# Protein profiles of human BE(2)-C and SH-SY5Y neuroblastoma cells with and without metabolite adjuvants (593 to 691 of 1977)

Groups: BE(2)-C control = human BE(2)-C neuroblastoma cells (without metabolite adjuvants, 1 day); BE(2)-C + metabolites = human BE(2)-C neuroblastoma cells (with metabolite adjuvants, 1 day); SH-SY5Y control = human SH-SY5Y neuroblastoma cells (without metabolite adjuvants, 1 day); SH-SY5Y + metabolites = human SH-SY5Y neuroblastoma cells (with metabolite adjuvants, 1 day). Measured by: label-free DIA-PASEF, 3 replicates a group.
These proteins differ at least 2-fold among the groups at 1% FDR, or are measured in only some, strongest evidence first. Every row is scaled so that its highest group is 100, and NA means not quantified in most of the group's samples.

  SLC25A40 (Mitochondrial glutathione transporter SLC25A40)  BE(2)-C control = 35, BE(2)-C + metabolites = 30, SH-SY5Y control = 97, SH-SY5Y + metabolites = 100
  SKP2 (S-phase kinase-associated protein 2)  BE(2)-C control = 96, BE(2)-C + metabolites = 100, SH-SY5Y control = 39, SH-SY5Y + metabolites = 45
  NAV2 (Neuron navigator 2)  BE(2)-C control = NA, BE(2)-C + metabolites = 18, SH-SY5Y control = 51, SH-SY5Y + metabolites = 100
  RRBP1 (Ribosome-binding protein 1)  BE(2)-C control = 43, BE(2)-C + metabolites = 41, SH-SY5Y control = 88, SH-SY5Y + metabolites = 100
  HP1BP3 (Heterochromatin protein 1-binding protein 3)  BE(2)-C control = 43, BE(2)-C + metabolites = 37, SH-SY5Y control = 100, SH-SY5Y + metabolites = 72
  GNL3L (Guanine nucleotide-binding protein-like 3-like protein)  BE(2)-C control = 90, BE(2)-C + metabolites = 100, SH-SY5Y control = 39, SH-SY5Y + metabolites = 38
  CDK5RAP1 (Mitochondrial tRNA methylthiotransferase CDK5RAP1)  BE(2)-C control = 90, BE(2)-C + metabolites = 100, SH-SY5Y control = 32, SH-SY5Y + metabolites = 36
  MIX23 (Protein MIX23)  BE(2)-C control = 100, BE(2)-C + metabolites = 85, SH-SY5Y control = 57, SH-SY5Y + metabolites = 25
  TOP2B (DNA topoisomerase 2-beta)  BE(2)-C control = 43, BE(2)-C + metabolites = 40, SH-SY5Y control = 100, SH-SY5Y + metabolites = 76
  STRN (Striatin)  BE(2)-C control = 41, BE(2)-C + metabolites = 40, SH-SY5Y control = 99, SH-SY5Y + metabolites = 100
  CAP2 (Adenylyl cyclase-associated protein 2)  BE(2)-C control = 34, BE(2)-C + metabolites = 41, SH-SY5Y control = 100, SH-SY5Y + metabolites = 82
  ABCC5 (ATP-binding cassette sub-family C member 5)  BE(2)-C control = 95, BE(2)-C + metabolites = 100, SH-SY5Y control = 26, SH-SY5Y + metabolites = 24
  PRUNE1 (Exopolyphosphatase PRUNE1)  BE(2)-C control = 36, BE(2)-C + metabolites = 32, SH-SY5Y control = 98, SH-SY5Y + metabolites = 100
  ATP1B1 (Sodium/potassium-transporting ATPase subunit beta-1)  BE(2)-C control = 100, BE(2)-C + metabolites = 100, SH-SY5Y control = 35, SH-SY5Y + metabolites = 59
  SUCLA2 (Succinate--CoA ligase [ADP-forming] subunit beta, mitochondrial)  BE(2)-C control = 98, BE(2)-C + metabolites = 100, SH-SY5Y control = 49, SH-SY5Y + metabolites = 37
  NDUFAF1 (Complex I intermediate-associated protein 30, mitochondrial)  BE(2)-C control = 100, BE(2)-C + metabolites = 94, SH-SY5Y control = 34, SH-SY5Y + metabolites = 40
  FGF2 (Fibroblast growth factor 2)  BE(2)-C control = 38, BE(2)-C + metabolites = 29, SH-SY5Y control = 100, SH-SY5Y + metabolites = 88
  CCDC86 (Coiled-coil domain-containing protein 86)  BE(2)-C control = 100, BE(2)-C + metabolites = 81, SH-SY5Y control = 45, SH-SY5Y + metabolites = 35
  EML3 (Echinoderm microtubule-associated protein-like 3)  BE(2)-C control = 35, BE(2)-C + metabolites = 38, SH-SY5Y control = 100, SH-SY5Y + metabolites = 95
  DOK1 (Docking protein 1)  BE(2)-C control = NA, BE(2)-C + metabolites = 16, SH-SY5Y control = 75, SH-SY5Y + metabolites = 100
  MTFP1 (Mitochondrial fission process protein 1)  BE(2)-C control = 100, BE(2)-C + metabolites = 93, SH-SY5Y control = 45, SH-SY5Y + metabolites = 38
  RILPL1 (RILP-like protein 1)  BE(2)-C control = 30, BE(2)-C + metabolites = 32, SH-SY5Y control = 100, SH-SY5Y + metabolites = 100
  STON2 (Stonin-2)  BE(2)-C control = 100, BE(2)-C + metabolites = 98, SH-SY5Y control = 26, SH-SY5Y + metabolites = 33
  WDR12 (Ribosome biogenesis protein WDR12)  BE(2)-C control = 100, BE(2)-C + metabolites = 93, SH-SY5Y control = 51, SH-SY5Y + metabolites = 41
  CADPS (Calcium-dependent secretion activator 1)  BE(2)-C control = 85, BE(2)-C + metabolites = 100, SH-SY5Y control = 28, SH-SY5Y + metabolites = 36
  SYNJ2 (Synaptojanin-2)  BE(2)-C control = NA, BE(2)-C + metabolites = 22, SH-SY5Y control = 86, SH-SY5Y + metabolites = 100
  PLEC (Plectin)  BE(2)-C control = 45, BE(2)-C + metabolites = 42, SH-SY5Y control = 88, SH-SY5Y + metabolites = 100
  ACACA (Acetyl-CoA carboxylase 1)  BE(2)-C control = 97, BE(2)-C + metabolites = 100, SH-SY5Y control = 47, SH-SY5Y + metabolites = 43
  GRIK2 (Glutamate receptor ionotropic, kainate 2)  BE(2)-C control = 81, BE(2)-C + metabolites = 100, SH-SY5Y control = 39, SH-SY5Y + metabolites = 18
  MALT1 (Mucosa-associated lymphoid tissue lymphoma translocation protein 1)  BE(2)-C control = 21, BE(2)-C + metabolites = 16, SH-SY5Y control = 66, SH-SY5Y + metabolites = 100
  RTN4IP1 (NAD(P)H oxidoreductase RTN4IP1, mitochondrial)  BE(2)-C control = 100, BE(2)-C + metabolites = 93, SH-SY5Y control = 49, SH-SY5Y + metabolites = 35
  RBBP9 (Serine hydrolase RBBP9)  BE(2)-C control = 38, BE(2)-C + metabolites = 36, SH-SY5Y control = 91, SH-SY5Y + metabolites = 100
  ETFDH (Electron transfer flavoprotein-ubiquinone oxidoreductase, mitochondrial)  BE(2)-C control = 100, BE(2)-C + metabolites = 99, SH-SY5Y control = 38, SH-SY5Y + metabolites = 37
  SH3BGRL (Adapter SH3BGRL)  BE(2)-C control = 39, BE(2)-C + metabolites = 38, SH-SY5Y control = 100, SH-SY5Y + metabolites = 89
  VCL (Vinculin)  BE(2)-C control = 43, BE(2)-C + metabolites = 42, SH-SY5Y control = 87, SH-SY5Y + metabolites = 100
  DPH5 (Diphthine methyl ester synthase)  BE(2)-C control = 96, BE(2)-C + metabolites = 100, SH-SY5Y control = 37, SH-SY5Y + metabolites = 45
  ELOVL5 (Very long chain fatty acid elongase 5)  BE(2)-C control = 96, BE(2)-C + metabolites = 100, SH-SY5Y control = 36, SH-SY5Y + metabolites = 61
  RAMAC (RNA guanine-N7 methyltransferase activating subunit)  BE(2)-C control = 41, BE(2)-C + metabolites = 43, SH-SY5Y control = 97, SH-SY5Y + metabolites = 100
  NAGK (N-acetyl-D-glucosamine kinase)  BE(2)-C control = 43, BE(2)-C + metabolites = 40, SH-SY5Y control = 90, SH-SY5Y + metabolites = 100
  SNIP1 (Smad nuclear-interacting protein 1)  BE(2)-C control = 40, BE(2)-C + metabolites = 38, SH-SY5Y control = 100, SH-SY5Y + metabolites = 81
  FARSA (Phenylalanine--tRNA ligase alpha subunit)  BE(2)-C control = 100, BE(2)-C + metabolites = 99, SH-SY5Y control = 41, SH-SY5Y + metabolites = 39
  HLA-C (HLA class I histocompatibility antigen, C alpha chain)  BE(2)-C control = 39, BE(2)-C + metabolites = 42, SH-SY5Y control = 73, SH-SY5Y + metabolites = 100
  MAP1A (Microtubule-associated protein 1A)  BE(2)-C control = 100, BE(2)-C + metabolites = 98, SH-SY5Y control = 41, SH-SY5Y + metabolites = 46
  PXYLP1 (2-phosphoxylose phosphatase 1)  BE(2)-C control = 94, BE(2)-C + metabolites = 100, SH-SY5Y control = 26, SH-SY5Y + metabolites = 29
  PTS (6-pyruvoyl tetrahydrobiopterin synthase)  BE(2)-C control = 100, BE(2)-C + metabolites = 91, SH-SY5Y control = 39, SH-SY5Y + metabolites = 39
  SELENOF (Selenoprotein F)  BE(2)-C control = 37, BE(2)-C + metabolites = 37, SH-SY5Y control = 100, SH-SY5Y + metabolites = 86
  MAN2B2 (Epididymis-specific alpha-mannosidase)  BE(2)-C control = 35, BE(2)-C + metabolites = 25, SH-SY5Y control = 79, SH-SY5Y + metabolites = 100
  ROR2 (Tyrosine-protein kinase transmembrane receptor ROR2)  BE(2)-C control = 93, BE(2)-C + metabolites = 100, SH-SY5Y control = 35, SH-SY5Y + metabolites = 34
  C1orf52 (UPF0690 protein C1orf52)  BE(2)-C control = 29, BE(2)-C + metabolites = 30, SH-SY5Y control = 90, SH-SY5Y + metabolites = 100
  GSTT1 (Glutathione S-transferase theta-1)  BE(2)-C control = 19, BE(2)-C + metabolites = 44, SH-SY5Y control = 83, SH-SY5Y + metabolites = 100
  MIPEP (Mitochondrial intermediate peptidase)  BE(2)-C control = 100, BE(2)-C + metabolites = 95, SH-SY5Y control = 46, SH-SY5Y + metabolites = 40
  SLC39A10 (Zinc transporter ZIP10)  BE(2)-C control = 91, BE(2)-C + metabolites = 100, SH-SY5Y control = 36, SH-SY5Y + metabolites = 38
  TOMM7 (Mitochondrial import receptor subunit TOM7 homolog)  BE(2)-C control = 100, BE(2)-C + metabolites = 87, SH-SY5Y control = 54, SH-SY5Y + metabolites = 30
  CTU2 (Cytoplasmic tRNA 2-thiolation protein 2)  BE(2)-C control = 99, BE(2)-C + metabolites = 100, SH-SY5Y control = 38, SH-SY5Y + metabolites = 36
  CMSS1 (Protein CMSS1)  BE(2)-C control = 94, BE(2)-C + metabolites = 100, SH-SY5Y control = 54, SH-SY5Y + metabolites = 40
  TPM2 (Tropomyosin beta chain)  BE(2)-C control = 36, BE(2)-C + metabolites = 29, SH-SY5Y control = 73, SH-SY5Y + metabolites = 100
  ISOC2 (Isochorismatase domain-containing protein 2)  BE(2)-C control = 100, BE(2)-C + metabolites = 88, SH-SY5Y control = 60, SH-SY5Y + metabolites = 35
  COQ8A (Atypical kinase COQ8A, mitochondrial)  BE(2)-C control = 93, BE(2)-C + metabolites = 100, SH-SY5Y control = 48, SH-SY5Y + metabolites = 41
  ACY1 (Aminoacylase-1)  BE(2)-C control = 37, BE(2)-C + metabolites = 38, SH-SY5Y control = 95, SH-SY5Y + metabolites = 100
  MT-CO2 (Cytochrome c oxidase subunit 2)  BE(2)-C control = 100, BE(2)-C + metabolites = 90, SH-SY5Y control = 38, SH-SY5Y + metabolites = 39
  CAP1 (Adenylyl cyclase-associated protein 1)  BE(2)-C control = 42, BE(2)-C + metabolites = 39, SH-SY5Y control = 100, SH-SY5Y + metabolites = 96
  RRAS2 (Ras-related protein R-Ras2)  BE(2)-C control = 44, BE(2)-C + metabolites = 39, SH-SY5Y control = 100, SH-SY5Y + metabolites = 99
  TNFRSF10B (Tumor necrosis factor receptor superfamily member 10B)  BE(2)-C control = 20, BE(2)-C + metabolites = NA, SH-SY5Y control = 73, SH-SY5Y + metabolites = 100
  XPR1 (Solute carrier family 53 member 1)  BE(2)-C control = 100, BE(2)-C + metabolites = 94, SH-SY5Y control = 39, SH-SY5Y + metabolites = 56
  MVD (Diphosphomevalonate decarboxylase)  BE(2)-C control = 97, BE(2)-C + metabolites = 100, SH-SY5Y control = 36, SH-SY5Y + metabolites = 39
  PARP9 (Protein mono-ADP-ribosyltransferase PARP9)  BE(2)-C control = 28, BE(2)-C + metabolites = 26, SH-SY5Y control = 97, SH-SY5Y + metabolites = 100
  FEN1 (Flap endonuclease 1)  BE(2)-C control = 41, BE(2)-C + metabolites = 45, SH-SY5Y control = 91, SH-SY5Y + metabolites = 100
  SRSF4 (Serine/arginine-rich splicing factor 4)  BE(2)-C control = 38, BE(2)-C + metabolites = 39, SH-SY5Y control = 92, SH-SY5Y + metabolites = 100
  P3H1 (Prolyl 3-hydroxylase 1)  BE(2)-C control = 47, BE(2)-C + metabolites = 43, SH-SY5Y control = 95, SH-SY5Y + metabolites = 100
  COL6A1 (Collagen alpha-1(VI) chain)  BE(2)-C control = 41, BE(2)-C + metabolites = 36, SH-SY5Y control = 62, SH-SY5Y + metabolites = 100
  ISCU (Iron-sulfur cluster assembly enzyme ISCU)  BE(2)-C control = 100, BE(2)-C + metabolites = 98, SH-SY5Y control = 50, SH-SY5Y + metabolites = 35
  FAM210B (Protein FAM210B, mitochondrial)  BE(2)-C control = 29, BE(2)-C + metabolites = 22, SH-SY5Y control = 73, SH-SY5Y + metabolites = 100
  NSFL1C (NSFL1 cofactor p47)  BE(2)-C control = 39, BE(2)-C + metabolites = 40, SH-SY5Y control = 95, SH-SY5Y + metabolites = 100
  BSCL2 (Seipin)  BE(2)-C control = 100, BE(2)-C + metabolites = 89, SH-SY5Y control = 35, SH-SY5Y + metabolites = 41
  ACTA1 (Actin, alpha skeletal muscle)  BE(2)-C control = 41, BE(2)-C + metabolites = 34, SH-SY5Y control = 71, SH-SY5Y + metabolites = 100
  TPM3 (Tropomyosin alpha-3 chain)  BE(2)-C control = 47, BE(2)-C + metabolites = 38, SH-SY5Y control = 92, SH-SY5Y + metabolites = 100
  DOLPP1 (Dolichyldiphosphatase 1)  BE(2)-C control = 100, BE(2)-C + metabolites = 91, SH-SY5Y control = 32, SH-SY5Y + metabolites = 47
  TXNDC15 (Thioredoxin domain-containing protein 15)  BE(2)-C control = 100, BE(2)-C + metabolites = 89, SH-SY5Y control = 35, SH-SY5Y + metabolites = 44
  NOP16 (Nucleolar protein 16)  BE(2)-C control = 100, BE(2)-C + metabolites = 86, SH-SY5Y control = 51, SH-SY5Y + metabolites = 39
  EPHB2 (Ephrin type-B receptor 2)  BE(2)-C control = 40, BE(2)-C + metabolites = 34, SH-SY5Y control = 100, SH-SY5Y + metabolites = 94
  CAMKV (CaM kinase-like vesicle-associated protein)  BE(2)-C control = 93, BE(2)-C + metabolites = 100, SH-SY5Y control = 42, SH-SY5Y + metabolites = 39
  SLC4A2 (Anion exchange protein 2)  BE(2)-C control = 98, BE(2)-C + metabolites = 100, SH-SY5Y control = 34, SH-SY5Y + metabolites = 45
  VDAC2 (Non-selective voltage-gated ion channel VDAC2)  BE(2)-C control = 100, BE(2)-C + metabolites = 91, SH-SY5Y control = 53, SH-SY5Y + metabolites = 39
  TRMT1 (tRNA (guanine(26)-N(2))-dimethyltransferase)  BE(2)-C control = 97, BE(2)-C + metabolites = 100, SH-SY5Y control = 44, SH-SY5Y + metabolites = 40
  SCGN (Secretagogin)  BE(2)-C control = 29, BE(2)-C + metabolites = 38, SH-SY5Y control = 66, SH-SY5Y + metabolites = 100
  MFGE8 (Lactadherin)  BE(2)-C control = 34, BE(2)-C + metabolites = 36, SH-SY5Y control = 56, SH-SY5Y + metabolites = 100
  COQ3 (Ubiquinone biosynthesis O-methyltransferase, mitochondrial)  BE(2)-C control = 100, BE(2)-C + metabolites = 92, SH-SY5Y control = 41, SH-SY5Y + metabolites = 38
  DUS2 (tRNA-dihydrouridine(20) synthase [NAD(P)+]-like)  BE(2)-C control = 100, BE(2)-C + metabolites = 92, SH-SY5Y control = 43, SH-SY5Y + metabolites = 36
  GHITM (Growth hormone-inducible transmembrane protein)  BE(2)-C control = 100, BE(2)-C + metabolites = 87, SH-SY5Y control = 41, SH-SY5Y + metabolites = 45
  CLASP2 (CLIP-associating protein 2)  BE(2)-C control = 41, BE(2)-C + metabolites = 43, SH-SY5Y control = 93, SH-SY5Y + metabolites = 100
  TRIM24 (Transcription intermediary factor 1-alpha)  BE(2)-C control = 40, BE(2)-C + metabolites = 47, SH-SY5Y control = 84, SH-SY5Y + metabolites = 100
  MACF1 (Microtubule-actin cross-linking factor 1, isoforms 1/2/3/4/5)  BE(2)-C control = 47, BE(2)-C + metabolites = 45, SH-SY5Y control = 99, SH-SY5Y + metabolites = 100
  C1orf198 (Uncharacterized protein C1orf198)  BE(2)-C control = 33, BE(2)-C + metabolites = 42, SH-SY5Y control = 75, SH-SY5Y + metabolites = 100
  RBPMS (RNA-binding protein with multiple splicing)  BE(2)-C control = NA, BE(2)-C + metabolites = 22, SH-SY5Y control = 79, SH-SY5Y + metabolites = 100
  MCRIP2 (MAPK regulated corepressor interacting protein 2)  BE(2)-C control = 100, BE(2)-C + metabolites = 90, SH-SY5Y control = 33, SH-SY5Y + metabolites = 31
  NME4 (Nucleoside diphosphate kinase, mitochondrial)  BE(2)-C control = 43, BE(2)-C + metabolites = 37, SH-SY5Y control = 100, SH-SY5Y + metabolites = 76
  SPNS1 (Protein spinster homolog 1)  BE(2)-C control = 86, BE(2)-C + metabolites = 100, SH-SY5Y control = 27, SH-SY5Y + metabolites = 54
  SELENOT (Thioredoxin reductase-like selenoprotein T)  BE(2)-C control = 100, BE(2)-C + metabolites = 89, SH-SY5Y control = 44, SH-SY5Y + metabolites = 39
  EBP (3-beta-hydroxysteroid-Delta(8),Delta(7)-isomerase)  BE(2)-C control = 100, BE(2)-C + metabolites = 90, SH-SY5Y control = 32, SH-SY5Y + metabolites = 35